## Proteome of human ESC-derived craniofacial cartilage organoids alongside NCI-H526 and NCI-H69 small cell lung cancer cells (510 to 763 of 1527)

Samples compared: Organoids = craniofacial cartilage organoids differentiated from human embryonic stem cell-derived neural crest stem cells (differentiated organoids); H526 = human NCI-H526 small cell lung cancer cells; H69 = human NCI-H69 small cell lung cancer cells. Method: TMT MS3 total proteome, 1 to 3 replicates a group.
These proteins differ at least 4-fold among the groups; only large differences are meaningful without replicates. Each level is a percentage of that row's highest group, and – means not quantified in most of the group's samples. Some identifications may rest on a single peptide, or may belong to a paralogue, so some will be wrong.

• RAB31 [Q13636] — Organoids = 100, H526 = 12, H69 = 47
• S100B [P04271] — Organoids = 100, H526 = 2, H69 = 2
• POP1 [Q99575] — Organoids = 22, H526 = 56, H69 = 100
• GTF2F2 [P13984] — Organoids = 23, H526 = 100, H69 = 84
• SELENBP1 [Q13228] — Organoids = 50, H526 = 11, H69 = 100
• SFXN3 [Q9BWM7] — Organoids = 100, H526 = 18, H69 = 3
• CSRP1 [P21291] — Organoids = 7, H526 = 100, H69 = 47
• PAPSS1 [O43252] — Organoids = 49, H526 = 100, H69 = 22
• TPM1 [P09493] — Organoids = 21, H526 = 100, H69 = 48
• CKMT1A [P12532] — Organoids = 4, H526 = 100, H69 = 87
• SUB1 [P53999] — Organoids = 17, H526 = 100, H69 = 87
• DDX3Y [O15523] — Organoids = <1, H526 = 39, H69 = 100
• ELAVL2 [Q12926] — Organoids = 3, H526 = 5, H69 = 100
• PEA15 [Q15121] — Organoids = 100, H526 = 17, H69 = 18
• SMOC1 [Q9H4F8] — Organoids = 100, H526 = 2, H69 = 22
• TMT1A [Q9H8H3] — Organoids = 54, H526 = 7, H69 = 100
• MRE11 [P49959] — Organoids = 19, H526 = 100, H69 = 93
• SERGEF [Q9UGK8] — Organoids = 25, H526 = 54, H69 = 100
• PCNP [Q8WW12] — Organoids = 11, H526 = 100, H69 = 46
• ANP32B [Q92688] — Organoids = 17, H526 = 62, H69 = 100
• IGFBP3 [P17936] — Organoids = 100, H526 = 3, H69 = 3
• CASP6 [P55212] — Organoids = 24, H526 = 100, H69 = 23
• KMT2A [Q03164] — Organoids = 19, H526 = 100, H69 = 86
• TOX4 [O94842] — Organoids = 20, H526 = 74, H69 = 100
• PRKG1 [Q13976] — Organoids = 100, H526 = 3, H69 = 2
• UBR7 [Q8N806] — Organoids = 11, H526 = 63, H69 = 100
• FBN1 [P35555] — Organoids = 100, H526 = 7, H69 = 7
• GSDME [O60443] — Organoids = 100, H526 = 5, H69 = 3
• CHD7 [Q9P2D1] — Organoids = 23, H526 = 30, H69 = 100
• WNT7A [O00755] — Organoids = 100, H526 = 3, H69 = 3
• YES1 [P07947] — Organoids = 100, H526 = 43, H69 = 19
• HOOK1 [Q9UJC3] — Organoids = 6, H526 = 100, H69 = 86
• FLOT2 [Q14254] — Organoids = 100, H526 = 78, H69 = 21
• CLTB [P09497] — Organoids = 23, H526 = 66, H69 = 100
• YBX1 [P67809] — Organoids = 24, H526 = 100, H69 = 72
• PALM2AKAP2 [Q9Y2D5] — Organoids = 35, H526 = 19, H69 = 100
• GYG2 [O15488] — Organoids = 100, H526 = 5, H69 = 4
• GPC1 [P35052] — Organoids = 100, H526 = 3, H69 = 4
• PKP2 [Q99959] — Organoids = 4, H526 = 100, H69 = 3
• JPT1 [Q9UK76] — Organoids = 13, H526 = 43, H69 = 100
• SAFB [Q15424] — Organoids = 18, H526 = 97, H69 = 100
• CRAT [P43155] — Organoids = 100, H526 = 23, H69 = 5
• SLC29A1 [Q99808] — Organoids = 24, H526 = 19, H69 = 100
• PNISR [Q8TF01] — Organoids = 21, H526 = 100, H69 = 92
• SACS [Q9NZJ4] — Organoids = 100, H526 = 32, H69 = 9
• NTN1 [O95631] — Organoids = 100, H526 = 3, H69 = 3
• FTL [P02792] — Organoids = 100, H526 = 4, H69 = 5
• GALNS [P34059] — Organoids = 100, H526 = 16, H69 = 4
• ADH1C [P00326] — Organoids = 2, H526 = 2, H69 = 100
• ANLN [Q9NQW6] — Organoids = 6, H526 = 55, H69 = 100
• FBN2 [P35556] — Organoids = 100, H526 = 4, H69 = 5
• HMGN1 [P05114] — Organoids = 16, H526 = 100, H69 = 49
• PRDX6 [P30041] — Organoids = 26, H526 = 100, H69 = 15
• KIF2C [Q99661] — Organoids = 24, H526 = 100, H69 = 46
• GDAP1L1 [Q96MZ0] — Organoids = 48, H526 = 100, H69 = 6
• MACROD2 [A1Z1Q3] — Organoids = 9, H526 = 100, H69 = 44
• CUX1 [P39880] — Organoids = 15, H526 = 100, H69 = 57
• PLXNA1 [Q9UIW2] — Organoids = 100, H526 = 20, H69 = 19
• AK4 [P27144] — Organoids = 76, H526 = 100, H69 = 10
• CAPN5 [O15484] — Organoids = 100, H526 = 18, H69 = 7
• BUD13 [Q9BRD0] — Organoids = 16, H526 = 100, H69 = 71
• BLVRB [P30043] — Organoids = 100, H526 = 18, H69 = 3
• ARSB [P15848] — Organoids = 100, H526 = 5, H69 = 2
• SLC27A1 [Q6PCB7] — Organoids = 100, H526 = 4, H69 = 4
• TAGLN3 [Q9UI15] — Organoids = 33, H526 = 8, H69 = 100
• HSPA13 [P48723] — Organoids = 100, H526 = 16, H69 = 22
• PHF3 [Q92576] — Organoids = 21, H526 = 100, H69 = 100
• SLIRP [Q9GZT3] — Organoids = 21, H526 = 80, H69 = 100
• TIMM21 [Q9BVV7] — Organoids = 60, H526 = 20, H69 = 100
• ECT2 [Q9H8V3] — Organoids = 14, H526 = 40, H69 = 100
• DUSP23 [Q9BVJ7] — Organoids = 10, H526 = 37, H69 = 100
• RPLP2 [P05387] — Organoids = 24, H526 = 100, H69 = 81
• EIF1AY [O14602] — Organoids = 25, H526 = 62, H69 = 100
• CAP2 [P40123] — Organoids = 100, H526 = 25, H69 = 11
• MAN1A1 [P33908] — Organoids = 100, H526 = 12, H69 = 20
• SLC1A3 [P43003] — Organoids = 100, H526 = 2, H69 = 1
• NAA25 [Q14CX7] — Organoids = 21, H526 = 93, H69 = 100
• OLFML1 [Q6UWY5] — Organoids = 100, H526 = 1, H69 = 1
• USP28 [Q96RU2] — Organoids = 13, H526 = 100, H69 = 23
• CSK [P41240] — Organoids = 55, H526 = 100, H69 = 21
• UNC119 [Q13432] — Organoids = 100, H526 = 12, H69 = 18
• POLD3 [Q15054] — Organoids = 16, H526 = 89, H69 = 100
• TRIM2 [Q9C040] — Organoids = 81, H526 = 100, H69 = 17
• ADAMTS4 [O75173] — Organoids = 100, H526 = 8, H69 = 6
• CCNB1 [P14635] — Organoids = 19, H526 = 23, H69 = 100
• ITPA [Q9BY32] — Organoids = 100, H526 = 78, H69 = 7
• GATAD2A [Q86YP4] — Organoids = 11, H526 = 41, H69 = 100
• HEBP2 [Q9Y5Z4] — Organoids = 17, H526 = 100, H69 = 96
• RBM27 [Q9P2N5] — Organoids = 24, H526 = 63, H69 = 100
• C11orf54 [Q9H0W9] — Organoids = 24, H526 = 100, H69 = 34
• MAP2K4 [P45985] — Organoids = 100, H526 = 19, H69 = 6
• ZNF280D [Q6N043] — Organoids = 17, H526 = 100, H69 = 42
• ARRB1 [P49407] — Organoids = 17, H526 = 100, H69 = 3
• TTYH3 [Q9C0H2] — Organoids = 100, H526 = 2, H69 = 8
• SNTB2 [Q13425] — Organoids = 100, H526 = 20, H69 = 33
• NCDN [Q9UBB6] — Organoids = 100, H526 = 67, H69 = 24
• TPP1 [O14773] — Organoids = 100, H526 = 13, H69 = 10
• CENPH [Q9H3R5] — Organoids = 20, H526 = 33, H69 = 100
• PTGFRN [Q9P2B2] — Organoids = 100, H526 = 22, H69 = 11
• CORO2B [Q9UQ03] — Organoids = 100, H526 = 35, H69 = 6
• CRIP2 [P52943] — Organoids = 31, H526 = 7, H69 = 100
• ARSA [P15289] — Organoids = 100, H526 = 8, H69 = 2
• ATAT1 [Q5SQI0] — Organoids = 100, H526 = 12, H69 = 12
• DCTPP1 [Q9H773] — Organoids = 6, H526 = 53, H69 = 100
• DUSP3 [P51452] — Organoids = 100, H526 = 51, H69 = 14
• P3H3 [Q8IVL6] — Organoids = 100, H526 = 9, H69 = 17
• MYO1C [O00159] — Organoids = 100, H526 = 69, H69 = 13
• TTC38 [Q5R3I4] — Organoids = 100, H526 = 62, H69 = 20
• ST14 [Q9Y5Y6] — Organoids = 7, H526 = 84, H69 = 100
• REXO2 [Q9Y3B8] — Organoids = 9, H526 = 100, H69 = 32
• PDLIM4 [P50479] — Organoids = 100, H526 = 5, H69 = 5
• EDF1 [O60869] — Organoids = 20, H526 = 95, H69 = 100
• ENSA [O43768] — Organoids = 8, H526 = 100, H69 = 31
• RAD21 [O60216] — Organoids = 19, H526 = 100, H69 = 85
• MYO5B [Q9ULV0] — Organoids = 15, H526 = 26, H69 = 100
• PRCC [Q92733] — Organoids = 13, H526 = 100, H69 = 45
• SUMO3 [P55854] — Organoids = 12, H526 = 100, H69 = 63
• PDXP [Q96GD0] — Organoids = 22, H526 = 51, H69 = 100
• TMED1 [Q13445] — Organoids = 100, H526 = 20, H69 = 28
• RRP15 [Q9Y3B9] — Organoids = 14, H526 = 48, H69 = 100
• RSBN1L [Q6PCB5] — Organoids = 14, H526 = 100, H69 = 91
• PRKCG [P05129] — Organoids = 59, H526 = 18, H69 = 100
• WDR37 [Q9Y2I8] — Organoids = 100, H526 = 40, H69 = 17
• CCDC43 [Q96MW1] — Organoids = 16, H526 = 100, H69 = 47
• GNB4 [Q9HAV0] — Organoids = 55, H526 = 5, H69 = 100
• SVIL [O95425] — Organoids = 100, H526 = 22, H69 = 22
• OLFML2B [Q68BL8] — Organoids = 100, H526 = 11, H69 = 9
• PAPSS2 [O95340] — Organoids = 100, H526 = 2, H69 = 8
• PDGFRB [P09619] — Organoids = 100, H526 = 1, H69 = 1
• NIT2 [Q9NQR4] — Organoids = 49, H526 = 100, H69 = 24
• MOB1B [Q7L9L4] — Organoids = 25, H526 = 100, H69 = 18
• MSN [P26038] — Organoids = 100, H526 = 5, H69 = 5
• SHMT1 [P34896] — Organoids = 12, H526 = 100, H69 = 53
• CFDP1 [Q9UEE9] — Organoids = 12, H526 = 100, H69 = 60
• FBLN2 [P98095] — Organoids = 100, H526 = <1, H69 = <1
• EHD4 [Q9H223] — Organoids = 100, H526 = 26, H69 = 23
• TRMT1 [Q9NXH9] — Organoids = 17, H526 = 25, H69 = 100
• MDK [P21741] — Organoids = 100, H526 = 12, H69 = 3
• GRPEL2 [Q8TAA5] — Organoids = 24, H526 = 56, H69 = 100
• CASZ1 [Q86V15] — Organoids = 6, H526 = 100, H69 = 32
• CXADR [P78310] — Organoids = 42, H526 = 17, H69 = 100
• CYRIA [Q9H0Q0] — Organoids = 20, H526 = 100, H69 = 2
• ILK [Q13418] — Organoids = 100, H526 = 22, H69 = 36
• HNRNPA2B1 [P22626] — Organoids = 24, H526 = 100, H69 = 96
• CDK4 [P11802] — Organoids = 13, H526 = 48, H69 = 100
• IQGAP2 [Q13576] — Organoids = 100, H526 = 5, H69 = 4
• RAB3IP [Q96QF0] — Organoids = 23, H526 = 66, H69 = 100
• ASPN [Q9BXN1] — Organoids = 100, H526 = 3, H69 = 3
• PDP1 [Q9P0J1] — Organoids = 100, H526 = 20, H69 = 21
• AAMDC [Q9H7C9] — Organoids = 15, H526 = 100, H69 = 51
• INHBE [P58166] — Organoids = 100, H526 = 7, H69 = 8
• VAT1L [Q9HCJ6] — Organoids = 100, H526 = 4, H69 = 3
• QDPR [P09417] — Organoids = 100, H526 = 78, H69 = 10
• FAP [Q12884] — Organoids = 100, H526 = 4, H69 = 4
• FGFBP3 [Q8TAT2] — Organoids = 100, H526 = <1, H69 = 1
• PRNP [P04156] — Organoids = 100, H526 = 14, H69 = 10
• ASAH1 [Q13510] — Organoids = 100, H526 = 9, H69 = 9
• S100A10 [P60903] — Organoids = 100, H526 = 4, H69 = 20
• SNTB1 [Q13884] — Organoids = 100, H526 = 4, H69 = <1
• CRISPLD1 [Q9H336] — Organoids = 100, H526 = 2, H69 = 2
• CPNE2 [Q96FN4] — Organoids = 100, H526 = 24, H69 = 43
• CRLF3 [Q8IUI8] — Organoids = 19, H526 = 100, H69 = 63
• PSME3 [P61289] — Organoids = 25, H526 = 85, H69 = 100
• PDGFC [Q9NRA1] — Organoids = 100, H526 = 2, H69 = 2
• IGFBP5 [P24593] — Organoids = 100, H526 = <1, H69 = 35
• MGP [P08493] — Organoids = 100, H526 = <1, H69 = <1
• TMX4 [Q9H1E5] — Organoids = 100, H526 = 23, H69 = 59
• UCK2 [Q9BZX2] — Organoids = 14, H526 = 100, H69 = 51
• EML2 [O95834] — Organoids = 21, H526 = 100, H69 = 42
• BTF3 [P20290] — Organoids = 21, H526 = 85, H69 = 100
• SF3A2 [Q15428] — Organoids = 19, H526 = 100, H69 = 74
• ZNF830 [Q96NB3] — Organoids = 11, H526 = 74, H69 = 100
• EPS8L2 [Q9H6S3] — Organoids = 3, H526 = 100, H69 = 22
• NAGK [Q9UJ70] — Organoids = 100, H526 = 21, H69 = 19
• GALM [Q96C23] — Organoids = 100, H526 = 89, H69 = 3
• GNG5 [P63218] — Organoids = 17, H526 = 100, H69 = 11
• JAM2 [P57087] — Organoids = 100, H526 = 4, H69 = 4
• PLD3 [Q8IV08] — Organoids = 100, H526 = 12, H69 = 13
• CHAMP1 [Q96JM3] — Organoids = 18, H526 = 100, H69 = 63
• CLSTN2 [Q9H4D0] — Organoids = 100, H526 = 16, H69 = 16
• SERPINI1 [Q99574] — Organoids = 27, H526 = 3, H69 = 100
• MMUT [P22033] — Organoids = 100, H526 = 21, H69 = 44
• NDC80 [O14777] — Organoids = 20, H526 = 33, H69 = 100
• RANBP3 [Q9H6Z4] — Organoids = 13, H526 = 60, H69 = 100
• RAB23 [Q9ULC3] — Organoids = 100, H526 = 16, H69 = 55
• EGFL6 [Q8IUX8] — Organoids = 100, H526 = 18, H69 = 35
• IGFBP7 [Q16270] — Organoids = 100, H526 = 1, H69 = 1
• SOX9 [P48436] — Organoids = 9, H526 = 100, H69 = 21
• ELAPOR1 [Q6UXG2] — Organoids = 11, H526 = 100, H69 = 93
• CDK7 [P50613] — Organoids = 23, H526 = 74, H69 = 100
• GPKOW [Q92917] — Organoids = 23, H526 = 96, H69 = 100
• PFDN4 [Q9NQP4] — Organoids = 17, H526 = 100, H69 = 46
• AGPAT4 [Q9NRZ5] — Organoids = 68, H526 = 20, H69 = 100
• RIGI [O95786] — Organoids = 22, H526 = 100, H69 = 13
• LEMD2 [Q8NC56] — Organoids = 100, H526 = 22, H69 = 25
• HLTF [Q14527] — Organoids = 19, H526 = 100, H69 = 6
• ZFYVE21 [Q9BQ24] — Organoids = 100, H526 = 21, H69 = 25
• KRI1 [Q8N9T8] — Organoids = 21, H526 = 51, H69 = 100
• CCDC86 [Q9H6F5] — Organoids = 11, H526 = 58, H69 = 100
• SLC25A19 [Q9HC21] — Organoids = 21, H526 = 54, H69 = 100
• CAPN2 [P17655] — Organoids = 100, H526 = 6, H69 = 14
• NOP2 [P46087] — Organoids = 22, H526 = 93, H69 = 100
• TAGLN [Q01995] — Organoids = 100, H526 = 8, H69 = 8
• HSPA6 [P17066] — Organoids = 8, H526 = 100, H69 = 42
• FAT1 [Q14517] — Organoids = 100, H526 = 12, H69 = 56
• XXYLT1 [Q8NBI6] — Organoids = 100, H526 = 19, H69 = 37
• FAM111B [Q6SJ93] — Organoids = 10, H526 = 32, H69 = 100
• FUS [P35637] — Organoids = 8, H526 = 86, H69 = 100
• HLA-C [P10321] — Organoids = 53, H526 = 100, H69 = 15
• DIPK2A [Q8NDZ4] — Organoids = 100, H526 = 7, H69 = 11
• FAF1 [Q9UNN5] — Organoids = 14, H526 = 100, H69 = 68
• SERBP1 [Q8NC51] — Organoids = 16, H526 = 100, H69 = 60
• NBN [O60934] — Organoids = 24, H526 = 84, H69 = 100
• UPP1 [Q16831] — Organoids = 100, H526 = 4, H69 = 5
• NHERF1 [O14745] — Organoids = 25, H526 = 100, H69 = 24
• ESPN [B1AK53] — Organoids = 9, H526 = 100, H69 = 4
• EMILIN1 [Q9Y6C2] — Organoids = 100, H526 = 2, H69 = 2
• NOVA1 [P51513] — Organoids = 100, H526 = 54, H69 = 16
• PDGFRL [Q15198] — Organoids = 100, H526 = 18, H69 = 9
• PGM2L1 [Q6PCE3] — Organoids = 75, H526 = 18, H69 = 100
• LAMP2 [P13473] — Organoids = 100, H526 = 21, H69 = 40
• SERPINB1 [P30740] — Organoids = 11, H526 = 100, H69 = 12
• GPM6B [Q13491] — Organoids = 100, H526 = 3, H69 = 6
• CILP2 [Q8IUL8] — Organoids = 100, H526 = <1, H69 = <1
• L3HYPDH [Q96EM0] — Organoids = 100, H526 = 1, H69 = 2
• MFAP2 [P55001] — Organoids = 100, H526 = 1, H69 = 1
• SET [Q01105] — Organoids = 10, H526 = 83, H69 = 100
• TBX3 [O15119] — Organoids = 9, H526 = 100, H69 = 10
• TPM2 [P07951] — Organoids = 100, H526 = 11, H69 = 15
• RPRD1B [Q9NQG5] — Organoids = 17, H526 = 100, H69 = 26
• NSRP1 [Q9H0G5] — Organoids = 5, H526 = 94, H69 = 100
• NCAPD3 [P42695] — Organoids = 15, H526 = 42, H69 = 100
• EXTL2 [Q9UBQ6] — Organoids = 100, H526 = 10, H69 = 8
• RNASEH2C [Q8TDP1] — Organoids = 6, H526 = 100, H69 = 82
• MAP4K1 [Q92918] — Organoids = 5, H526 = 100, H69 = 4
• COL18A1 [P39060] — Organoids = 100, H526 = 4, H69 = 4
• SH3PXD2B [A1X283] — Organoids = 100, H526 = 15, H69 = 10
• STK3 [Q13188] — Organoids = 85, H526 = 100, H69 = 19
• TSNAX [Q99598] — Organoids = 24, H526 = 100, H69 = 59
• ITPR2 [Q14571] — Organoids = 51, H526 = 100, H69 = 9
• THBS1 [P07996] — Organoids = 100, H526 = 25, H69 = 21
• SF1 [Q15637] — Organoids = 19, H526 = 100, H69 = 84
• PPP1R10 [Q96QC0] — Organoids = 18, H526 = 98, H69 = 100
• GATM [P50440] — Organoids = 100, H526 = 54, H69 = 6
• ARHGEF16 [Q5VV41] — Organoids = 7, H526 = 100, H69 = 28
• ARID1A [O14497] — Organoids = 22, H526 = 100, H69 = 47
• NFIB [O00712] — Organoids = 30, H526 = 8, H69 = 100
• RNF214 [Q8ND24] — Organoids = 23, H526 = 100, H69 = 56
• SRSF9 [Q13242] — Organoids = 22, H526 = 68, H69 = 100
• CBR3 [O75828] — Organoids = 33, H526 = 16, H69 = 100
• CMTM3 [Q96MX0] — Organoids = 100, H526 = 4, H69 = 5
• TMEM87A [Q8NBN3] — Organoids = 54, H526 = 100, H69 = 17
• NUCKS1 [Q9H1E3] — Organoids = 20, H526 = 97, H69 = 100
• LYAR [Q9NX58] — Organoids = 14, H526 = 100, H69 = 45